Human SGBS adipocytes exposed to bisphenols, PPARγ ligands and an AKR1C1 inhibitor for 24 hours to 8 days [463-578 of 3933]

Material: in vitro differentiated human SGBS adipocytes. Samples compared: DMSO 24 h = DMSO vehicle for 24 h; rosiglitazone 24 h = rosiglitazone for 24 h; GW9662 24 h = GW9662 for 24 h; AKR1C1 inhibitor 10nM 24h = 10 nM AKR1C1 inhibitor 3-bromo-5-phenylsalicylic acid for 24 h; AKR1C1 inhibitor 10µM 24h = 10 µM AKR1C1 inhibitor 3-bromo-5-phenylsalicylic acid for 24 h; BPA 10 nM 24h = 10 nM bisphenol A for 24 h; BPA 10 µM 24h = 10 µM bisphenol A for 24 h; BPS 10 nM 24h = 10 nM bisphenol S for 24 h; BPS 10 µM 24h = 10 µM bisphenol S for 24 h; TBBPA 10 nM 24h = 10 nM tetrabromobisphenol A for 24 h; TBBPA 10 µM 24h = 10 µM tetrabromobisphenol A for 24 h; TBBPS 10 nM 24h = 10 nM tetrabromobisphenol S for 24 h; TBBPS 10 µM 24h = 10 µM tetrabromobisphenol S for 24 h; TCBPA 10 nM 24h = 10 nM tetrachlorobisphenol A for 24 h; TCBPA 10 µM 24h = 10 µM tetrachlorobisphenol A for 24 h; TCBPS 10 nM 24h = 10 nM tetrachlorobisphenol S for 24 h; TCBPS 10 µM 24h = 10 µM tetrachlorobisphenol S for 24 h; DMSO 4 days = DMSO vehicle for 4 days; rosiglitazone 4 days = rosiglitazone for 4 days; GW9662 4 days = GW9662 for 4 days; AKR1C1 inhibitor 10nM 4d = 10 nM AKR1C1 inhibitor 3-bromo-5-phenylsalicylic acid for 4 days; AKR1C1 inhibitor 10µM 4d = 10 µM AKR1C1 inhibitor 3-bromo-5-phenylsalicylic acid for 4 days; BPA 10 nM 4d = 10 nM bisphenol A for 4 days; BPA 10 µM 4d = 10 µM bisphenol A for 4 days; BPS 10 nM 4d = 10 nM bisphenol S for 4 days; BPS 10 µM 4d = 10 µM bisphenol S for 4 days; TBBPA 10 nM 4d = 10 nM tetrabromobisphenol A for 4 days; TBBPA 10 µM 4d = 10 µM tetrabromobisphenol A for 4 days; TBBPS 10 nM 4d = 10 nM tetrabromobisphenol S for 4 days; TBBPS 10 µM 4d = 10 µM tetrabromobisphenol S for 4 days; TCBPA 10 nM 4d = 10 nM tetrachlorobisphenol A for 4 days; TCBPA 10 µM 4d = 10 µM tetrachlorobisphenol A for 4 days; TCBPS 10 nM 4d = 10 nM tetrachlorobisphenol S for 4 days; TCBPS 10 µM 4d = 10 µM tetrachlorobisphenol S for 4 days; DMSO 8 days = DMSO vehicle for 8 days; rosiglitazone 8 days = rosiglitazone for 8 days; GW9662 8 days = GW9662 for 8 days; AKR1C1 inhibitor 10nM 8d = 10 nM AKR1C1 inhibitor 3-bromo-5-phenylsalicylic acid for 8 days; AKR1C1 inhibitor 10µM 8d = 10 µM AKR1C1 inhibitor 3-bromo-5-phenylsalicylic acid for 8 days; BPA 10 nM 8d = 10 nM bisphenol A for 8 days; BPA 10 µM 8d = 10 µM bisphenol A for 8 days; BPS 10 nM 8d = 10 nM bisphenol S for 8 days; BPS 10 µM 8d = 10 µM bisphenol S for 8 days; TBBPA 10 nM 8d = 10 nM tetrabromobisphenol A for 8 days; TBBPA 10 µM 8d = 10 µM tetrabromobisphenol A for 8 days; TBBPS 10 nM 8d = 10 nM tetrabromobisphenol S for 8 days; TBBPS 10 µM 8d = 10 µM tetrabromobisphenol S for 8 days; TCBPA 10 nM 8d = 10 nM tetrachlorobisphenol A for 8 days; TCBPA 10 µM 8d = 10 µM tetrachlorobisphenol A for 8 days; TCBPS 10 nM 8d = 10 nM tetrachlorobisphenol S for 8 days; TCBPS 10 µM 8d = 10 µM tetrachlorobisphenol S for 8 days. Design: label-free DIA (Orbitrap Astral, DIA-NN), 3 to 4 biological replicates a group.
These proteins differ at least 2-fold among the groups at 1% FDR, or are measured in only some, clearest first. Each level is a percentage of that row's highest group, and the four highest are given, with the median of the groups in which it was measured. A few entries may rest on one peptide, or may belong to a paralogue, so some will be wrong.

- ERAP1 | TCBPS 10 nM 24h (100), TBBPS 10 nM 24h (99), AKR1C1 inhibitor 10µM 24h (98), BPS 10 µM 24h (97), median of 51 (88)
- ST3GAL4 | rosiglitazone 8 days (100), rosiglitazone 4 days (96), TCBPS 10 µM 8d (77), TBBPS 10 µM 8d (74), median of 51 (49)
- RALY | AKR1C1 inhibitor 10µM 24h (100), AKR1C1 inhibitor 10nM 24h (88), DMSO 24 h (52), TBBPS 10 µM 24h (48), median of 51 (26)
- SUGP2 | rosiglitazone 4 days (100), rosiglitazone 8 days (95), TBBPS 10 µM 4d (92), TCBPS 10 µM 4d (88), median of 51 (78)
- FLVCR2 | rosiglitazone 8 days (100), TBBPA 10 µM 8d (76), rosiglitazone 4 days (72), DMSO 24 h (71), median of 51 (43)
- CLMN | TBBPS 10 µM 4d (100), TBBPS 10 µM 8d (99), TCBPS 10 µM 4d (99), BPS 10 µM 8d (98), median of 51 (84)
- MRPL37 | rosiglitazone 4 days (100), TBBPS 10 nM 24h (95), TCBPA 10 nM 24h (95), TCBPS 10 µM 8d (95), median of 51 (88)
- SLC3A2 | TBBPA 10 µM 8d (100), TCBPA 10 µM 8d (43), TBBPA 10 µM 4d (37), TCBPA 10 µM 4d (36), median of 51 (27)
- TACC1 | TBBPA 10 µM 8d (100), TCBPA 10 µM 8d (66), TBBPA 10 µM 4d (50), TCBPA 10 µM 4d (44), median of 51 (33)
- EPHX2 | TBBPS 10 nM 8d (100), BPA 10 µM 8d (94), TCBPS 10 nM 8d (94), TBBPA 10 nM 8d (90), median of 51 (49)
- GARRE1 | rosiglitazone 8 days (100), rosiglitazone 4 days (94), rosiglitazone 24 h (94), TBBPS 10 µM 8d (80), median of 51 (43)
- MLF2 | BPA 10 nM 24h (100), TBBPS 10 µM 24h (100), TBBPS 10 nM 24h (94), TCBPS 10 nM 24h (93), median of 51 (78)
- IRS1 | DMSO 8 days (100), AKR1C1 inhibitor 10nM 8d (100), TCBPS 10 nM 8d (90), TBBPS 10 nM 8d (88), median of 51 (59)
- TYSND1 | rosiglitazone 8 days (100), rosiglitazone 24 h (98), rosiglitazone 4 days (93), DMSO 24 h (89), median of 51 (67)
- CBS | TBBPA 10 µM 8d (100), TCBPA 10 µM 8d (74), TBBPA 10 µM 4d (72), TCBPA 10 µM 4d (70), median of 51 (42)
- FASTKD1 | AKR1C1 inhibitor 10µM 8d (100), BPS 10 µM 8d (97), TCBPS 10 µM 8d (97), rosiglitazone 8 days (95), median of 51 (79)
- TWF2 | TCBPS 10 nM 8d (100), TBBPS 10 nM 8d (95), DMSO 8 days (93), BPA 10 µM 8d (91), median of 51 (49)
- HEXIM1 | GW9662 24 h (100), DMSO 24 h (98), DMSO 8 days (97), rosiglitazone 8 days (95), median of 51 (76)
- ZFR | AKR1C1 inhibitor 10nM 24h (100), AKR1C1 inhibitor 10µM 24h (98), TBBPS 10 µM 24h (71), rosiglitazone 24 h (66), median of 51 (38)
- KIF21A | TBBPS 10 µM 4d (100), TCBPS 10 µM 8d (100), TCBPS 10 µM 4d (99), rosiglitazone 24 h (95), median of 51 (81)
- PLEKHA7 | rosiglitazone 8 days (100), rosiglitazone 4 days (88), TBBPS 10 µM 4d (82), rosiglitazone 24 h (79), median of 39 (33)
- CAMKK1 | TCBPA 10 µM 8d (100), TBBPA 10 µM 8d (98), TBBPA 10 µM 4d (70), BPS 10 nM 8d (68), median of 50 (34)
- ARHGEF2 | TCBPA 10 µM 4d (100), TCBPA 10 µM 8d (82), TBBPA 10 µM 4d (78), TCBPA 10 nM 24h (66), median of 51 (36)
- FAS | TBBPA 10 µM 8d (100), DMSO 8 days (70), TCBPA 10 µM 8d (67), BPA 10 nM 8d (66), median of 51 (46)
- MRPS18A | rosiglitazone 8 days (100), rosiglitazone 4 days (95), TCBPA 10 nM 24h (93), TBBPS 10 nM 24h (89), median of 51 (81)
- FKBP5 | DMSO 8 days (100), TCBPS 10 nM 8d (91), BPA 10 nM 8d (89), TBBPS 10 nM 8d (88), median of 51 (54)
- SERPINE2 | TBBPA 10 µM 8d (100), TCBPA 10 µM 8d (57), GW9662 4 days (53), TCBPA 10 µM 4d (52), median of 51 (36)
- STYX | TBBPS 10 µM 4d (100), TCBPS 10 µM 4d (84), TBBPS 10 µM 8d (78), rosiglitazone 4 days (77), median of 51 (60)
- GYG1 | TBBPA 10 µM 8d (100), TCBPA 10 µM 8d (76), BPA 10 nM 8d (73), DMSO 8 days (65), median of 51 (48)
- SLFN5 | TCBPA 10 µM 8d (100), TCBPA 10 µM 4d (94), TBBPA 10 µM 4d (92), TBBPA 10 µM 8d (83), median of 51 (53)
- PEDS1 | BPA 10 µM 8d (100), GW9662 4 days (95), BPS 10 nM 8d (91), TCBPA 10 nM 8d (91), median of 51 (76)
- PYCR1 | TBBPA 10 µM 8d (100), TCBPA 10 µM 8d (66), TBBPA 10 µM 4d (56), TCBPA 10 µM 4d (55), median of 51 (39)
- PRKG1 | TBBPA 10 µM 8d (100), TCBPA 10 µM 8d (60), TBBPA 10 µM 4d (54), TCBPA 10 µM 4d (53), median of 51 (38)
- NAV3 | TBBPA 10 µM 8d (100), AKR1C1 inhibitor 10nM 8d (43), TCBPA 10 µM 8d (41), BPA 10 nM 8d (38), median of 51 (29)
- NES | TBBPA 10 µM 8d (100), AKR1C1 inhibitor 10nM 24h (85), TCBPA 10 µM 8d (83), TCBPA 10 µM 4d (70), median of 51 (46)
- OSBPL3 | TBBPA 10 µM 8d (100), TCBPA 10 µM 8d (73), TCBPA 10 µM 4d (61), TBBPA 10 µM 4d (55), median of 51 (40)
- COX15 | GW9662 8 days (100), GW9662 4 days (98), BPS 10 µM 8d (86), TCBPS 10 µM 8d (85), median of 51 (75)
- MRPL27 | GW9662 24 h (100), rosiglitazone 24 h (98), rosiglitazone 4 days (93), GW9662 4 days (85), median of 51 (74)
- TNFAIP2 | GW9662 8 days (100), BPA 10 nM 8d (83), BPS 10 nM 8d (82), BPA 10 µM 8d (82), median of 51 (51)
- BTF3 | DMSO 24 h (100), rosiglitazone 24 h (78), GW9662 24 h (66), rosiglitazone 8 days (60), median of 51 (38)
- PLTP | rosiglitazone 24 h (100), rosiglitazone 4 days (94), DMSO 24 h (92), rosiglitazone 8 days (91), median of 51 (65)
- C1S | TBBPA 10 µM 8d (100), BPA 10 µM 8d (75), TCBPA 10 µM 8d (71), BPS 10 nM 8d (71), median of 51 (44)
- RTN2 | BPA 10 nM 8d (100), AKR1C1 inhibitor 10nM 8d (94), TBBPA 10 nM 8d (85), BPA 10 µM 8d (85), median of 51 (49)
- PNPLA4 | TCBPA 10 µM 8d (100), TCBPA 10 µM 4d (82), TBBPA 10 µM 4d (65), TBBPA 10 µM 8d (63), median of 51 (31)
- NPR1 | TBBPS 10 µM 4d (100), TBBPA 10 nM 4d (96), AKR1C1 inhibitor 10nM 4d (94), BPA 10 µM 4d (94), median of 51 (86)
- UBE2J1 | TBBPA 10 µM 8d (100), DMSO 24 h (65), TCBPA 10 µM 8d (58), TBBPA 10 µM 24h (53), median of 51 (39)
- MYADM | AKR1C1 inhibitor 10nM 24h (100), AKR1C1 inhibitor 10µM 24h (79), TBBPA 10 µM 8d (76), DMSO 24 h (64), median of 51 (41)
- PLXND1 | BPA 10 nM 8d (100), TCBPS 10 nM 8d (96), BPA 10 µM 8d (96), BPS 10 nM 8d (95), median of 51 (53)
- PAPSS2 | TBBPA 10 µM 8d (100), TCBPA 10 µM 8d (64), TBBPA 10 µM 4d (58), BPA 10 nM 8d (55), median of 51 (40)
- CSPG4 | rosiglitazone 4 days (100), AKR1C1 inhibitor 10µM 4d (97), AKR1C1 inhibitor 10nM 4d (95), BPS 10 µM 8d (94), median of 51 (84)
- POMT2 | BPS 10 µM 8d (100), TCBPS 10 nM 8d (98), AKR1C1 inhibitor 10µM 8d (92), TBBPA 10 nM 8d (91), median of 51 (80)
- EMG1 | DMSO 24 h (100), AKR1C1 inhibitor 10nM 24h (93), TBBPA 10 µM 8d (87), AKR1C1 inhibitor 10µM 24h (85), median of 51 (42)
- PCDH18 | TCBPS 10 nM 4d (100), BPA 10 nM 4d (99), TCBPA 10 nM 4d (99), TCBPA 10 nM 8d (98), median of 51 (80)
- NSUN4 | BPS 10 µM 4d (100), TCBPS 10 µM 4d (99), DMSO 24 h (99), TBBPS 10 nM 4d (99), median of 51 (89)
- RBKS | TBBPA 10 µM 8d (100), TCBPA 10 µM 8d (88), TCBPS 10 µM 8d (85), TBBPS 10 µM 8d (79), median of 51 (52)
- NIP7 | AKR1C1 inhibitor 10µM 24h (100), AKR1C1 inhibitor 10nM 24h (97), TCBPS 10 µM 24h (70), BPS 10 µM 24h (65), median of 51 (43)
- MDFIC | DMSO 24 h (100), rosiglitazone 24 h (95), AKR1C1 inhibitor 10nM 24h (82), rosiglitazone 4 days (82), median of 51 (70)
- HSD11B1 | TBBPA 10 µM 24h (100), TCBPA 10 nM 24h (94), TCBPA 10 µM 4d (93), TBBPS 10 nM 24h (88), median of 51 (54)
- RPUSD4 | rosiglitazone 8 days (100), rosiglitazone 4 days (95), rosiglitazone 24 h (92), DMSO 24 h (89), median of 51 (68)
- PCK2 | TCBPA 10 µM 8d (100), TCBPA 10 µM 4d (84), TBBPA 10 µM 4d (77), TBBPA 10 µM 8d (44), median of 51 (38)
- MRPL21 | TBBPS 10 µM 4d (100), rosiglitazone 4 days (98), rosiglitazone 8 days (94), BPA 10 µM 24h (91), median of 51 (83)
- GPNMB | TBBPA 10 µM 8d (100), BPA 10 µM 8d (85), TCBPA 10 µM 8d (82), BPA 10 nM 8d (81), median of 51 (43)
- DCN | TBBPA 10 µM 8d (100), BPS 10 nM 8d (74), TCBPA 10 µM 8d (68), TCBPS 10 µM 8d (65), median of 51 (45)
- ELMOD3 | rosiglitazone 8 days (100), rosiglitazone 4 days (89), AKR1C1 inhibitor 10µM 8d (81), rosiglitazone 24 h (79), median of 50 (58)
- CLIP2 | TBBPA 10 µM 8d (100), TCBPA 10 µM 8d (75), TBBPA 10 µM 4d (66), TCBPA 10 µM 4d (63), median of 51 (41)
- FAM210B | DMSO 24 h (100), GW9662 24 h (74), rosiglitazone 24 h (74), TCBPA 10 µM 8d (53), median of 51 (27)
- H1-10 | TBBPA 10 µM 8d (100), TCBPA 10 µM 8d (90), TBBPA 10 µM 4d (82), TCBPA 10 µM 4d (73), median of 51 (42)
- RAP2B | TBBPA 10 µM 8d (100), TCBPA 10 µM 8d (69), BPS 10 nM 8d (54), TCBPA 10 µM 4d (53), median of 51 (41)
- LRRC8C | TCBPS 10 nM 8d (100), TBBPS 10 nM 8d (94), AKR1C1 inhibitor 10nM 8d (93), TCBPA 10 nM 8d (87), median of 51 (54)
- THBS2 | TBBPA 10 µM 8d (100), TCBPA 10 µM 4d (81), TCBPA 10 µM 8d (78), BPA 10 nM 4d (71), median of 51 (49)
- TRHDE | rosiglitazone 4 days (100), rosiglitazone 24 h (88), TBBPS 10 µM 4d (85), TBBPS 10 µM 24h (78), median of 51 (58)
- MYH14 | rosiglitazone 8 days (100), TBBPS 10 nM 8d (78), DMSO 8 days (76), GW9662 8 days (75), median of 51 (43)
- ANKRD35 | BPA 10 nM 8d (100), DMSO 8 days (97), BPS 10 nM 8d (96), TCBPS 10 nM 8d (93), median of 51 (59)
- PSIP1 | TBBPA 10 µM 8d (100), TCBPA 10 µM 8d (88), TBBPA 10 µM 4d (72), TCBPA 10 µM 4d (71), median of 51 (36)
- SPON1 | rosiglitazone 8 days (100), rosiglitazone 4 days (78), TBBPS 10 µM 4d (61), rosiglitazone 24 h (59), median of 51 (31)
- IER3IP1 | TBBPA 10 µM 8d (100), TBBPS 10 µM 8d (80), TCBPA 10 µM 8d (78), AKR1C1 inhibitor 10µM 8d (68), median of 51 (55)
- LIPA | TCBPS 10 nM 8d (100), TCBPA 10 nM 4d (88), TBBPA 10 nM 4d (87), BPS 10 nM 24h (84), median of 51 (72)
- TCAF1 | TBBPS 10 µM 4d (100), TBBPS 10 µM 8d (97), TBBPS 10 µM 24h (97), AKR1C1 inhibitor 10µM 4d (97), median of 51 (80)
- GCLM | TBBPA 10 µM 8d (100), TCBPA 10 µM 8d (66), TBBPA 10 µM 4d (53), TCBPA 10 µM 4d (48), median of 51 (33)
- MMP15 | rosiglitazone 8 days (100), TBBPS 10 µM 4d (91), rosiglitazone 4 days (86), rosiglitazone 24 h (84), median of 51 (66)
- DDHD1 | rosiglitazone 4 days (100), rosiglitazone 8 days (100), rosiglitazone 24 h (93), TBBPS 10 µM 4d (90), median of 51 (70)
- PITPNC1 | rosiglitazone 8 days (100), rosiglitazone 4 days (78), TBBPS 10 µM 4d (73), TBBPS 10 µM 8d (72), median of 51 (48)
- NIFK | AKR1C1 inhibitor 10nM 24h (100), AKR1C1 inhibitor 10µM 24h (92), DMSO 24 h (46), rosiglitazone 24 h (40), median of 51 (26)
- LIMS3/LIMS4 | TBBPA 10 µM 8d (100), TCBPA 10 µM 8d (70), BPA 10 nM 8d (66), TBBPA 10 µM 4d (64), median of 51 (46)
- DMTN | TCBPS 10 µM 8d (100), rosiglitazone 8 days (97), TBBPS 10 µM 8d (88), rosiglitazone 4 days (82), median of 51 (47)
- MRPL4 | DMSO 24 h (100), rosiglitazone 8 days (92), GW9662 24 h (87), rosiglitazone 24 h (86), median of 51 (71)
- PLAUR | DMSO 24 h (100), GW9662 24 h (92), AKR1C1 inhibitor 10nM 24h (87), rosiglitazone 24 h (84), median of 51 (44)
- FAU | rosiglitazone 8 days (100), TCBPS 10 µM 8d (96), DMSO 4 days (93), TCBPA 10 µM 8d (92), median of 51 (75)
- SFT2D2 | TBBPA 10 µM 8d (100), TCBPA 10 µM 8d (54), DMSO 24 h (52), rosiglitazone 24 h (50), median of 51 (36)
- TNK2 | AKR1C1 inhibitor 10nM 8d (100), TCBPA 10 nM 8d (95), TBBPA 10 nM 8d (91), AKR1C1 inhibitor 10µM 8d (89), median of 51 (75)
- PPP1R3B | TBBPS 10 nM 8d (100), BPA 10 nM 8d (84), TBBPA 10 nM 8d (78), DMSO 8 days (78), median of 49 (47)
- MYOF | TBBPA 10 µM 8d (100), TCBPA 10 µM 8d (67), TCBPA 10 µM 4d (63), BPA 10 nM 8d (63), median of 51 (51)
- NOP2 | AKR1C1 inhibitor 10µM 24h (100), AKR1C1 inhibitor 10nM 24h (95), TBBPS 10 µM 24h (63), TCBPS 10 µM 24h (61), median of 51 (42)
- PLCD4 | TBBPS 10 nM 8d (100), TCBPA 10 nM 8d (98), BPS 10 µM 8d (96), TBBPA 10 nM 8d (94), median of 51 (63)
- MFSD3 | TCBPS 10 µM 8d (100), BPS 10 µM 8d (87), AKR1C1 inhibitor 10µM 8d (86), TBBPS 10 µM 8d (86), median of 51 (51)
- SULT1A2 | TCBPS 10 nM 8d (100), TBBPA 10 nM 8d (98), TCBPA 10 nM 8d (96), TBBPS 10 nM 8d (95), median of 51 (47)
- STAT5A | rosiglitazone 24 h (100), rosiglitazone 8 days (98), TCBPS 10 µM 4d (97), DMSO 24 h (97), median of 51 (90)
- FASN | TCBPS 10 nM 8d (100), TBBPS 10 nM 8d (97), DMSO 8 days (97), TBBPA 10 nM 8d (94), median of 51 (78)
- SNTA1 | DMSO 24 h (100), GW9662 24 h (99), TCBPA 10 µM 24h (93), TBBPS 10 nM 24h (93), median of 51 (79)
- TRABD | TBBPS 10 µM 8d (100), rosiglitazone 8 days (96), TCBPS 10 µM 8d (87), BPA 10 µM 24h (87), median of 51 (73)
- THOC5 | AKR1C1 inhibitor 10µM 24h (100), AKR1C1 inhibitor 10nM 24h (99), DMSO 24 h (71), GW9662 24 h (66), median of 51 (29)
- MYZAP | rosiglitazone 8 days (100), rosiglitazone 4 days (93), TBBPS 10 µM 8d (79), TCBPS 10 µM 8d (76), median of 50 (34)
- PUM3 | AKR1C1 inhibitor 10µM 24h (100), AKR1C1 inhibitor 10nM 24h (99), BPS 10 µM 24h (61), TBBPS 10 nM 24h (59), median of 51 (42)
- PRKAR2B | TCBPA 10 nM 24h (100), TBBPA 10 µM 24h (95), TBBPS 10 nM 24h (91), TBBPS 10 µM 24h (90), median of 51 (44)
- MILR1 | TBBPS 10 nM 8d (100), BPA 10 µM 8d (95), TCBPS 10 nM 8d (93), DMSO 8 days (92), median of 51 (58)
- NDUFA2 | TBBPS 10 µM 4d (100), TCBPS 10 µM 4d (91), TCBPS 10 µM 8d (90), TCBPS 10 nM 24h (87), median of 51 (73)
- ANPEP | TBBPA 10 µM 8d (100), AKR1C1 inhibitor 10nM 24h (72), AKR1C1 inhibitor 10µM 24h (66), TBBPS 10 nM 24h (58), median of 51 (44)
- ABLIM2 | AKR1C1 inhibitor 10µM 8d (100), AKR1C1 inhibitor 10nM 8d (99), BPS 10 µM 8d (87), DMSO 8 days (86), median of 51 (60)
- CDC42EP4 | BPS 10 µM 4d (100), rosiglitazone 4 days (98), rosiglitazone 24 h (96), TCBPS 10 nM 24h (95), median of 51 (83)
- AGPAT3 | rosiglitazone 8 days (100), TCBPS 10 µM 8d (89), BPS 10 µM 8d (87), TBBPS 10 µM 8d (85), median of 51 (72)
- TBC1D4 | BPS 10 µM 8d (100), TCBPS 10 µM 8d (97), TBBPS 10 nM 8d (96), AKR1C1 inhibitor 10µM 8d (95), median of 51 (76)
- TXNIP | TBBPS 10 nM 8d (100), DMSO 8 days (99), TCBPA 10 nM 8d (95), TCBPS 10 nM 8d (91), median of 51 (73)
- SLC25A35 | TBBPS 10 nM 8d (100), TBBPA 10 nM 8d (99), TCBPS 10 nM 8d (98), GW9662 8 days (96), median of 51 (67)
- SLC1A3 | rosiglitazone 4 days (100), TBBPS 10 nM 24h (92), rosiglitazone 8 days (89), AKR1C1 inhibitor 10nM 24h (88), median of 51 (72)
- MRPL23 | GW9662 4 days (100), rosiglitazone 4 days (100), AKR1C1 inhibitor 10µM 8d (98), TBBPA 10 nM 8d (98), median of 51 (88)
- HMGB2 | TBBPA 10 µM 8d (100), DMSO 24 h (84), TCBPA 10 µM 8d (76), GW9662 24 h (74), median of 51 (42)